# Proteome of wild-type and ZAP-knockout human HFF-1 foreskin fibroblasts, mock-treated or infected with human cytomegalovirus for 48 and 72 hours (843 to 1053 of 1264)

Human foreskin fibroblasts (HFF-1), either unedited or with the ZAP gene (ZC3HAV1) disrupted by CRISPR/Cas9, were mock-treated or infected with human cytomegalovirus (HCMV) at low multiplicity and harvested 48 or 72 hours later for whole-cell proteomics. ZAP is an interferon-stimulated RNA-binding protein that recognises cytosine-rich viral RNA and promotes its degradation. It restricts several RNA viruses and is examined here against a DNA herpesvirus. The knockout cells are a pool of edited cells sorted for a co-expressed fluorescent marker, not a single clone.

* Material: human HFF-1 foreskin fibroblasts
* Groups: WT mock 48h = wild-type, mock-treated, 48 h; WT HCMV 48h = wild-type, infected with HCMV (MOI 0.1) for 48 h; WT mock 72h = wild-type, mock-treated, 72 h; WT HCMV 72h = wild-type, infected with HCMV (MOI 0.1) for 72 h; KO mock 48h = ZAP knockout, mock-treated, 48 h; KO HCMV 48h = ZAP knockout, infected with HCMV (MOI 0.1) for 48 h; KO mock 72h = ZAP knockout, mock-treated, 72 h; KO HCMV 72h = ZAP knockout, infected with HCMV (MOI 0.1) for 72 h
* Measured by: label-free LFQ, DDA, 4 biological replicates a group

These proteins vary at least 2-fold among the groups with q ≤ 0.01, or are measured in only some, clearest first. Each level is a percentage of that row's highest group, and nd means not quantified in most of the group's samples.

gene	accession	name	WT mock 48h	WT HCMV 48h	WT mock 72h	WT HCMV 72h	KO mock 48h	KO HCMV 48h	KO mock 72h	KO HCMV 72h
IDH3G	P51553	Isocitrate dehydrogenase [NAD] subunit gamma, mitochondrial	51	81	54	100	46	77	59	99
LGALS9	O00182	Galectin-9	nd	100	nd	52	nd	58	nd	39
HTATIP2	Q9BUP3	Protein HTATIP2	46	90	44	83	57	100	44	95
SGTB	Q96EQ0	Small glutamine-rich tetratricopeptide repeat-containing protein beta	86	52	78	44	100	64	85	55
TTYH3	Q9C0H2	Protein tweety homolog 3	98	83	100	92	73	38	88	50
TXNDC9	O14530	Thioredoxin domain-containing protein 9	55	45	42	47	100	78	62	54
CLCN3	P51790	H(+)/Cl(-) exchange transporter 3	40	57	60	57	nd	86	100	88
CMTR1	Q8N1G2	Cap-specific mRNA (nucleoside-2'-O-)-methyltransferase 1	52	96	50	81	47	100	51	79
TACC2	O95359	Transforming acidic coiled-coil-containing protein 2	49	66	nd	43	nd	100	93	100
NDST1	P52848	Bifunctional heparan sulfate N-deacetylase/N-sulfotransferase 1	84	55	56	49	55	60	100	62
AGPAT5	Q9NUQ2	1-acyl-sn-glycerol-3-phosphate acyltransferase epsilon	nd	51	nd	75	53	82	38	100
UTP15	Q8TED0	U3 small nucleolar RNA-associated protein 15 homolog	81	81	59	95	62	88	48	100
MT-ND5	P03915	NADH-ubiquinone oxidoreductase chain 5	68	100	66	91	43	54	63	58
TNFRSF10B	O14763	Tumor necrosis factor receptor superfamily member 10B	51	80	42	80	76	100	71	83
GPSM1	Q86YR5	G-protein-signaling modulator 1	67	48	71	38	76	59	100	63
TOMM5	Q8N4H5	Mitochondrial import receptor subunit TOM5 homolog	39	84	50	100	54	61	65	98
RBM22	Q9NW64	Pre-mRNA-splicing factor RBM22	82	100	76	91	55	56	50	60
SIN3B	O75182	Paired amphipathic helix protein Sin3b	50	94	52	100	74	88	65	98
MAP4	P27816	Microtubule-associated protein 4	69	59	81	46	100	73	83	51
ENSA	O43768	Alpha-endosulfine	97	81	100	66	77	57	64	46
NDUFB1	O75438	NADH dehydrogenase [ubiquinone] 1 beta subcomplex subunit 1	53	57	32	51	51	60	68	100
FXN	Q16595	Frataxin, mitochondrial	57	46	53	100	43	51	50	73
VAT1L	Q9HCJ6	Synaptic vesicle membrane protein VAT-1 homolog-like	68	46	100	38	47	39	50	32
LRRC8C	Q8TDW0	Volume-regulated anion channel subunit LRRC8C	59	86	46	63	64	100	62	89
ASAP1	Q9ULH1	Arf-GAP with SH3 domain, ANK repeat and PH domain-containing protein 1	75	58	81	50	79	66	100	59
TIMMDC1	Q9NPL8	Complex I assembly factor TIMMDC1, mitochondrial	52	66	51	100	61	65	47	78
IFIH1	Q9BYX4	Interferon-induced helicase C domain-containing protein 1	nd	100	32	41	nd	85	nd	49
CALCOCO2	Q13137	Calcium-binding and coiled-coil domain-containing protein 2	49	100	49	80	51	85	62	81
UTP25	Q68CQ4	U3 small nucleolar RNA-associated protein 25 homolog	64	100	45	84	79	79	59	96
PIP5K1C	O60331	Phosphatidylinositol 4-phosphate 5-kinase type-1 gamma	82	51	100	50	61	51	75	42
PLCD3	Q8N3E9	1-phosphatidylinositol 4,5-bisphosphate phosphodiesterase delta-3	67	53	66	34	81	49	100	53
LTBP1	Q14766	Latent-transforming growth factor beta-binding protein 1	77	48	100	48	40	46	84	41
SDR39U1	Q9NRG7	Epimerase family protein SDR39U1	41	58	52	58	37	61	77	100
NACC1	Q96RE7	Nucleus accumbens-associated protein 1	100	52	61	44	79	51	89	49
RNF2	Q99496	E3 ubiquitin-protein ligase RING2	72	99	62	100	59	71	46	67
CHAF1B	Q13112	Chromatin assembly factor 1 subunit B	48	100	nd	100	45	73	nd	68
TCEAL3/TCEAL5	Q969E4	Transcription elongation factor A protein-like 3	61	45	88	48	82	50	100	46
PPP1R13L	Q8WUF5	RelA-associated inhibitor	43	100	47	47	45	47	40	36
YWHAH	Q04917	14-3-3 protein eta	91	66	100	67	74	59	67	50
SCAF8	Q9UPN6	SR-related and CTD-associated factor 8	95	100	86	87	74	69	46	62
RCOR1	Q9UKL0	REST corepressor 1	100	99	63	91	64	70	48	83
PDPR	Q8NCN5	Pyruvate dehydrogenase phosphatase regulatory subunit, mitochondrial	47	74	73	100	52	64	58	83
RPP25	Q9BUL9	Ribonuclease P protein subunit p25	43	47	nd	63	nd	43	100	46
ADPRS	Q9NX46	ADP-ribosylhydrolase ARH3	61	100	78	77	49	71	51	56
PPP4R2	Q9NY27	Serine/threonine-protein phosphatase 4 regulatory subunit 2	87	100	68	95	63	57	49	75
NIFK	Q9BYG3	MKI67 FHA domain-interacting nucleolar phosphoprotein	78	100	57	88	60	67	48	65
TIPRL	O75663	TIP41-like protein	96	100	98	61	68	51	60	46
HTRA1	Q92743	Serine protease HTRA1	54	37	55	37	51	58	100	45
NDUFAF2	Q8N183	NADH dehydrogenase [ubiquinone] 1 alpha subcomplex assembly factor 2	51	70	54	100	48	62	54	94
CPEB4	Q17RY0	Cytoplasmic polyadenylation element-binding protein 4	50	83	34	89	nd	100	nd	98
AFG2A	Q8NB90	ATPase family gene 2 protein homolog A	100	68	70	46	77	59	62	52
LZTFL1	Q9NQ48	Leucine zipper transcription factor-like protein 1	85	61	99	48	82	53	100	60
POGLUT1	Q8NBL1	Protein O-glucosyltransferase 1	50	72	55	89	82	84	82	100
TREX1	Q9NSU2	Three-prime repair exonuclease 1	38	100	55	83	nd	76	nd	79
ROBO1	Q9Y6N7	Roundabout homolog 1	74	56	100	45	76	nd	92	nd
PLCD1	P51178	1-phosphatidylinositol 4,5-bisphosphate phosphodiesterase delta-1	84	63	100	52	54	40	70	52
AAK1	Q2M2I8	AP2-associated protein kinase 1	100	68	99	50	93	67	91	67
VMP1	Q96GC9	Vacuole membrane protein 1	60	90	53	100	51	56	47	86
PAM	P19021	Peptidyl-glycine alpha-amidating monooxygenase	51	43	56	48	67	50	100	52
GTF2B	Q00403	Transcription initiation factor IIB	49	91	55	81	68	98	51	100
VKORC1L1	Q8N0U8	Vitamin K epoxide reductase complex subunit 1-like protein 1	52	61	45	50	73	100	84	84
OAS2	P29728	2'-5'-oligoadenylate synthase 2	nd	100	nd	62	nd	94	nd	65
TIA1	P31483	Cytotoxic granule associated RNA binding protein TIA1	93	100	89	85	47	63	83	73
ANK1	P16157	Ankyrin-1	53	39	63	39	82	63	100	59
GNPNAT1	Q96EK6	Glucosamine 6-phosphate N-acetyltransferase	95	73	100	76	67	71	73	39
MOCS2	O96007	Molybdopterin synthase catalytic subunit	74	37	77	60	100	nd	nd	nd
MRPL23	Q16540	Large ribosomal subunit protein uL23m	48	41	71	100	92	70	63	70
SIPA1	Q96FS4	Signal-induced proliferation-associated protein 1	64	61	100	60	53	54	nd	33
MID1	O15344	E3 ubiquitin-protein ligase Midline-1	100	57	87	44	97	63	100	nd
MCAM	P43121	Cell surface glycoprotein MUC18	86	100	72	92	46	61	66	71
HAT1	O14929	Histone acetyltransferase type B catalytic subunit	83	87	43	100	63	89	41	97
NOP14	P78316	Nucleolar protein 14	54	100	56	93	53	71	47	88
NDUFV1	P49821	NADH dehydrogenase [ubiquinone] flavoprotein 1, mitochondrial	65	72	79	100	45	51	52	63
BCAS2	O75934	Pre-mRNA-splicing factor SPF27	75	97	82	100	48	67	48	78
RCN3	Q96D15	Reticulocalbin-3	100	93	95	69	54	62	63	49
DCP1A	Q9NPI6	mRNA-decapping enzyme 1A	71	100	58	66	47	83	53	76
SLC7A1	P30825	High affinity cationic amino acid transporter 1	40	84	50	64	77	97	73	100
PPP3R1	P63098	Calcineurin subunit B type 1	70	54	100	55	87	61	62	48
MRPS12	O15235	Small ribosomal subunit protein uS12m	42	76	50	100	39	38	33	47
PIK3C2A	O00443	Phosphatidylinositol 4-phosphate 3-kinase C2 domain-containing subunit alpha	39	69	48	100	49	55	50	96
RRAGC/RRAGD	Q9HB90	Ras-related GTP-binding protein C	46	67	45	59	60	100	90	92
RBM3	P98179	RNA-binding protein 3	100	56	86	71	44	41	63	48
ANAPC1	Q9H1A4	Anaphase-promoting complex subunit 1	97	59	85	46	100	nd	nd	nd
YTHDF2	Q9Y5A9	YTH domain-containing family protein 2	71	86	55	95	57	79	46	100
SIAE	Q9HAT2	Sialate O-acetylesterase	78	57	100	79	66	40	57	52
TBX3	O15119	T-box transcription factor TBX3	100	75	87	54	nd	46	53	57
SCAMP4	Q969E2	Secretory carrier-associated membrane protein 4	47	46	57	50	74	100	25	62
OAS1	P00973	2'-5'-oligoadenylate synthase 1	nd	100	nd	54	nd	91	nd	60
SLC1A4	P43007	Neutral amino acid transporter A	82	78	76	100	42	60	nd	89
LOXL4	Q96JB6	Lysyl oxidase homolog 4	57	nd	71	35	53	36	100	nd
SEC14L2	O76054	SEC14-like protein 2	100	51	96	45	93	70	96	57
PRKCI	P41743	Protein kinase C iota type	100	66	73	72	nd	45	48	40
COG8	Q96MW5	Conserved oligomeric Golgi complex subunit 8	28	51	nd	67	54	100	58	64
TKFC	Q3LXA3	Triokinase/FMN cyclase	74	52	79	46	87	62	100	59
OXTR	P30559	Oxytocin receptor	100	nd	77	43	78	nd	nd	nd
SUZ12	Q15022	Polycomb protein SUZ12	57	100	31	62	33	72	nd	57
SPRYD4	Q8WW59	SPRY domain-containing protein 4	51	59	47	82	77	97	85	100
NCAPG2	Q86XI2	Condensin-2 complex subunit G2	58	92	40	100	64	72	nd	57
MGST1	P10620	Microsomal glutathione S-transferase 1	44	52	38	47	56	88	92	100
DUT	P33316	Deoxyuridine 5'-triphosphate nucleotidohydrolase, mitochondrial	95	70	72	68	100	65	62	49
CHCHD4	Q8N4Q1	Mitochondrial intermembrane space import and assembly protein 40	60	93	53	100	45	63	42	72
TGOLN2	O43493	Trans-Golgi network integral membrane protein 2	80	100	79	81	73	49	67	49
COL15A1	P39059	Collagen alpha-1(XV) chain	93	62	94	100	nd	30	nd	45
TBC1D5	Q92609	TBC1 domain family member 5	77	72	100	56	66	46	66	47
ITPRIP	Q8IWB1	Inositol 1,4,5-trisphosphate receptor-interacting protein	52	69	44	76	55	100	53	89
FBXO30	Q8TB52	F-box only protein 30	43	54	85	100	75	93	73	67
BOD1L1	Q8NFC6	Biorientation of chromosomes in cell division protein 1-like 1	63	100	55	70	47	49	nd	54
MPDU1	O75352	Mannose-P-dolichol utilization defect 1 protein	35	45	36	51	63	87	64	100
PGPEP1	Q9NXJ5	Pyroglutamyl-peptidase 1	78	nd	100	34	70	55	73	66
PARP10	Q53GL7	Protein mono-ADP-ribosyltransferase PARP10	100	29	95	50	nd	60	nd	80
PSAT1	Q9Y617	Phosphoserine aminotransferase	100	64	100	46	56	72	55	65
PPOX	P50336	Protoporphyrinogen oxidase	40	35	58	100	41	52	61	75
TBC1D13	Q9NVG8	TBC1 domain family member 13	64	62	65	46	91	100	95	96
MRPS16	Q9Y3D3	Small ribosomal subunit protein bS16m	52	56	50	100	38	54	45	75
SAP30BP	Q9UHR5	SAP30-binding protein	66	95	62	100	59	74	46	65
PRDX4	Q13162	Peroxiredoxin-4	50	77	64	85	80	92	82	100
RDH14	Q9HBH5	Retinol dehydrogenase 14	51	79	57	100	49	76	nd	86
ANXA3	P12429	Annexin A3	41	74	58	100	43	50	48	78
WDR82	Q6UXN9	WD repeat-containing protein 82	76	93	73	100	50	60	51	69
TOR1A	O14656	Torsin-1A	55	97	49	94	48	89	57	100
NUMBL	Q9Y6R0	Numb-like protein	90	43	100	46	86	46	88	63
PTPRG	P23470	Receptor-type tyrosine-protein phosphatase gamma	87	57	100	57	74	50	92	44
HAX1	O00165	HCLS1-associated protein X-1	62	77	50	80	44	85	73	100
NRBP2	Q9NSY0	Nuclear receptor-binding protein 2	85	48	93	40	62	52	100	nd
SRSF10	O75494	Serine/arginine-rich splicing factor 10	90	92	79	100	43	53	47	49
GPATCH8	Q9UKJ3	G patch domain-containing protein 8	71	100	70	91	54	62	47	50
CERCAM	Q5T4B2	Inactive glycosyltransferase 25 family member 3	84	53	71	53	100	42	65	40
CARHSP1	Q9Y2V2	Calcium-regulated heat-stable protein 1	86	67	100	51	64	68	80	46
NAA35	Q5VZE5	N-alpha-acetyltransferase 35, NatC auxiliary subunit	86	70	100	56	92	71	92	49
EVI5L	Q96CN4	EVI5-like protein	37	nd	100	nd	nd	nd	nd	nd
RPL22L1	Q6P5R6	Ribosomal protein eL22-like	48	32	60	35	100	54	75	nd
PEDS1	A5PLL7	Plasmanylethanolamine desaturase 1	45	100	52	92	56	86	85	70
SLFN5	Q08AF3	Schlafen family member 5	63	60	65	46	83	73	100	58
NID1	P14543	Nidogen-1	71	97	86	100	60	59	60	50
KDM2A	Q9Y2K7	Lysine-specific demethylase 2A	62	100	56	95	76	92	41	95
DKK3	Q9UBP4	Dickkopf-related protein 3	nd	62	41	88	nd	100	81	86
TIMM23/TIMM23B	O14925	Mitochondrial import inner membrane translocase subunit Tim23	63	87	52	100	61	66	46	78
UQCC2	Q9BRT2	Ubiquinol-cytochrome c reductase complex assembly factor 2	32	70	41	100	nd	62	54	75
RTL8C/RTL8A	A6ZKI3	Retrotransposon Gag-like protein 8C	99	57	69	29	68	43	100	43
CRIP2	P52943	Cysteine-rich protein 2	100	82	88	43	nd	45	nd	nd
PTRH2	Q9Y3E5	Peptidyl-tRNA hydrolase 2, mitochondrial	43	74	49	82	52	74	47	100
HELZ	P42694	Probable helicase with zinc finger domain	63	48	64	55	100	68	92	69
CRK	P46108	Adapter molecule crk	76	47	94	61	100	89	92	70
FAM136A	Q96C01	Protein FAM136A	33	67	49	77	35	58	53	100
TP53I3	Q53FA7	Quinone oxidoreductase PIG3	100	80	81	44	83	65	91	69
GPAT4	Q86UL3	Glycerol-3-phosphate acyltransferase 4	45	59	53	72	100	90	62	66
RANBP6	O60518	Ran-binding protein 6	56	72	41	82	41	70	58	100
GM2A	P17900	Ganglioside GM2 activator	74	34	63	39	70	51	100	49
BRAT1	Q6PJG6	Integrator complex assembly factor BRAT1	46	73	80	83	94	82	nd	100
PTDSS2	Q9BVG9	Phosphatidylserine synthase 2	49	83	50	100	70	73	nd	76
MTCL1	Q9Y4B5	Microtubule cross-linking factor 1	71	51	86	41	100	60	96	64
TBC1D17	Q9HA65	TBC1 domain family member 17	94	44	100	nd	95	nd	88	nd
JPT2	Q9H910	Jupiter microtubule associated homolog 2	100	74	70	61	69	63	53	49
PLCB4	Q15147	1-phosphatidylinositol 4,5-bisphosphate phosphodiesterase beta-4	37	100	nd	71	nd	65	nd	56
CBL	P22681	E3 ubiquitin-protein ligase CBL	72	65	64	42	100	77	75	41
GPR176	Q14439	G-protein coupled receptor 176	100	53	95	48	93	55	99	46
SELENOS	Q9BQE4	Selenoprotein S	99	100	54	99	64	75	47	65
GPN1	Q9HCN4	GPN-loop GTPase 1	94	62	59	44	100	81	60	52
HSDL1	Q3SXM5	Inactive hydroxysteroid dehydrogenase-like protein 1	49	66	62	77	75	91	91	100
MRPS25	P82663	Small ribosomal subunit protein mS25	55	77	66	100	53	56	48	88
GOLT1B	Q9Y3E0	Vesicle transport protein GOT1B	50	77	50	67	49	95	80	100
ATP5IF1	Q9UII2	ATPase inhibitor, mitochondrial	51	100	70	97	42	69	82	91
NCBP2	P52298	Nuclear cap-binding protein subunit 2	94	85	85	100	51	42	46	61
EMILIN1	Q9Y6C2	EMILIN-1	77	58	100	69	54	49	79	53
ANO6	Q4KMQ2	Anoctamin-6	86	59	100	53	80	60	86	49
SLIRP	Q9GZT3	SRA stem-loop-interacting RNA-binding protein, mitochondrial	65	77	53	84	49	81	57	100
TCP11L1	Q9NUJ3	T-complex protein 11-like protein 1	100	65	88	47	92	86	96	68
NQO2	P16083	Ribosyldihydronicotinamide dehydrogenase [quinone]	80	54	100	58	66	61	70	48
PPIP5K2	O43314	Inositol hexakisphosphate and diphosphoinositol-pentakisphosphate kinase 2	90	48	75	39	100	64	80	nd
EMG1	Q92979	Ribosomal RNA small subunit methyltransferase NEP1	54	100	48	67	41	79	38	90
LGALS3	P17931	Galectin-3	75	49	100	47	52	40	68	39
GALNT6	Q8NCL4	Polypeptide N-acetylgalactosaminyltransferase 6	48	58	34	59	100	71	63	68
TMEM230	Q96A57	Transmembrane protein 230	52	61	nd	41	100	81	nd	90
ISLR	O14498	Immunoglobulin superfamily containing leucine-rich repeat protein	48	39	95	nd	nd	nd	100	nd
SIL1	Q9H173	Nucleotide exchange factor SIL1	48	74	56	85	70	95	92	100
BRD8	Q9H0E9	Bromodomain-containing protein 8	62	90	50	100	60	52	nd	50
ENPP1	P22413	Ectonucleotide pyrophosphatase/phosphodiesterase family member 1	70	48	67	48	76	62	100	60
POLR2D	O15514	DNA-directed RNA polymerase II subunit RPB4	39	76	59	100	nd	nd	nd	nd
POM121	Q96HA1	Nuclear envelope pore membrane protein POM 121	56	78	61	100	40	84	62	80
COPG2	Q9UBF2	Coatomer subunit gamma-2	100	64	76	54	71	49	67	56
SEC61B	P60468	Protein transport protein Sec61 subunit beta	92	67	100	59	58	45	50	47
MET	P08581	Hepatocyte growth factor receptor	44	100	nd	87	47	86	nd	81
NUDCD3	Q8IVD9	NudC domain-containing protein 3	100	85	77	68	72	62	82	35
LIMS1	P48059	LIM and senescent cell antigen-like-containing domain protein 1	89	68	99	49	100	86	87	57
GNB4	Q9HAV0	Guanine nucleotide-binding protein subunit beta-4	97	70	100	34	nd	nd	nd	nd
CDK9	P50750	Cyclin-dependent kinase 9	56	100	54	90	68	95	47	93
ABHD6	Q9BV23	Monoacylglycerol lipase ABHD6	42	65	nd	75	53	78	38	100
PRKCA	P17252	Protein kinase C alpha type	98	59	95	50	90	74	100	56
COPZ2	Q9P299	Coatomer subunit zeta-2	82	52	75	37	100	70	89	56
AGPAT4	Q9NRZ5	1-acyl-sn-glycerol-3-phosphate acyltransferase delta	44	79	52	100	54	71	nd	88
IL6ST	P40189	Interleukin-6 receptor subunit beta	100	58	97	67	61	48	84	50
HLA-G	P17693	HLA class I histocompatibility antigen, alpha chain G	50	100	65	86	nd	nd	nd	nd
MED1	Q15648	Mediator of RNA polymerase II transcription subunit 1	54	70	53	100	48	64	43	67
ODR4	Q5SWX8	Protein odr-4 homolog	44	66	42	77	48	86	63	100
NDUFAF1	Q9Y375	Complex I intermediate-associated protein 30, mitochondrial	56	70	65	100	59	66	49	78
RSPRY1	Q96DX4	RING finger and SPRY domain-containing protein 1	49	52	50	88	75	93	61	100
REEP4	Q9H6H4	Receptor expression-enhancing protein 4	37	81	32	100	nd	57	nd	71
PRRX1	P54821	Paired mesoderm homeobox protein 1	79	52	78	39	99	nd	100	52
PTGFRN	Q9P2B2	Prostaglandin F2 receptor negative regulator	51	61	100	65	50	44	78	49
FBLN2	P98095	Fibulin-2	72	47	100	56	70	44	87	49
GLT8D2	Q9H1C3	Glycosyltransferase 8 domain-containing protein 2	76	73	80	38	54	60	100	60
MRPS34	P82930	Small ribosomal subunit protein mS34	52	74	48	86	52	78	77	100
PRKAG1	P54619	5'-AMP-activated protein kinase subunit gamma-1	69	55	63	48	84	85	100	73
NUDT15	Q9NV35	Nucleotide triphosphate diphosphatase NUDT15	82	100	50	68	63	57	nd	46
CASP1	P29466	Caspase-1	46	69	65	57	38	100	69	73
TERF2	Q15554	Telomeric repeat-binding factor 2	50	67	45	81	54	78	54	100
CDC42EP4	Q9H3Q1	Cdc42 effector protein 4	100	61	91	62	67	59	77	45
DHPS	P49366	Deoxyhypusine synthase	65	75	41	73	85	100	59	99
CD46	P15529	Membrane cofactor protein	38	53	32	100	nd	nd	nd	nd
DCN	P07585	Decorin	72	nd	98	31	100	nd	68	nd
MFN1	Q8IWA4	Mitofusin-1	59	88	58	100	49	63	45	82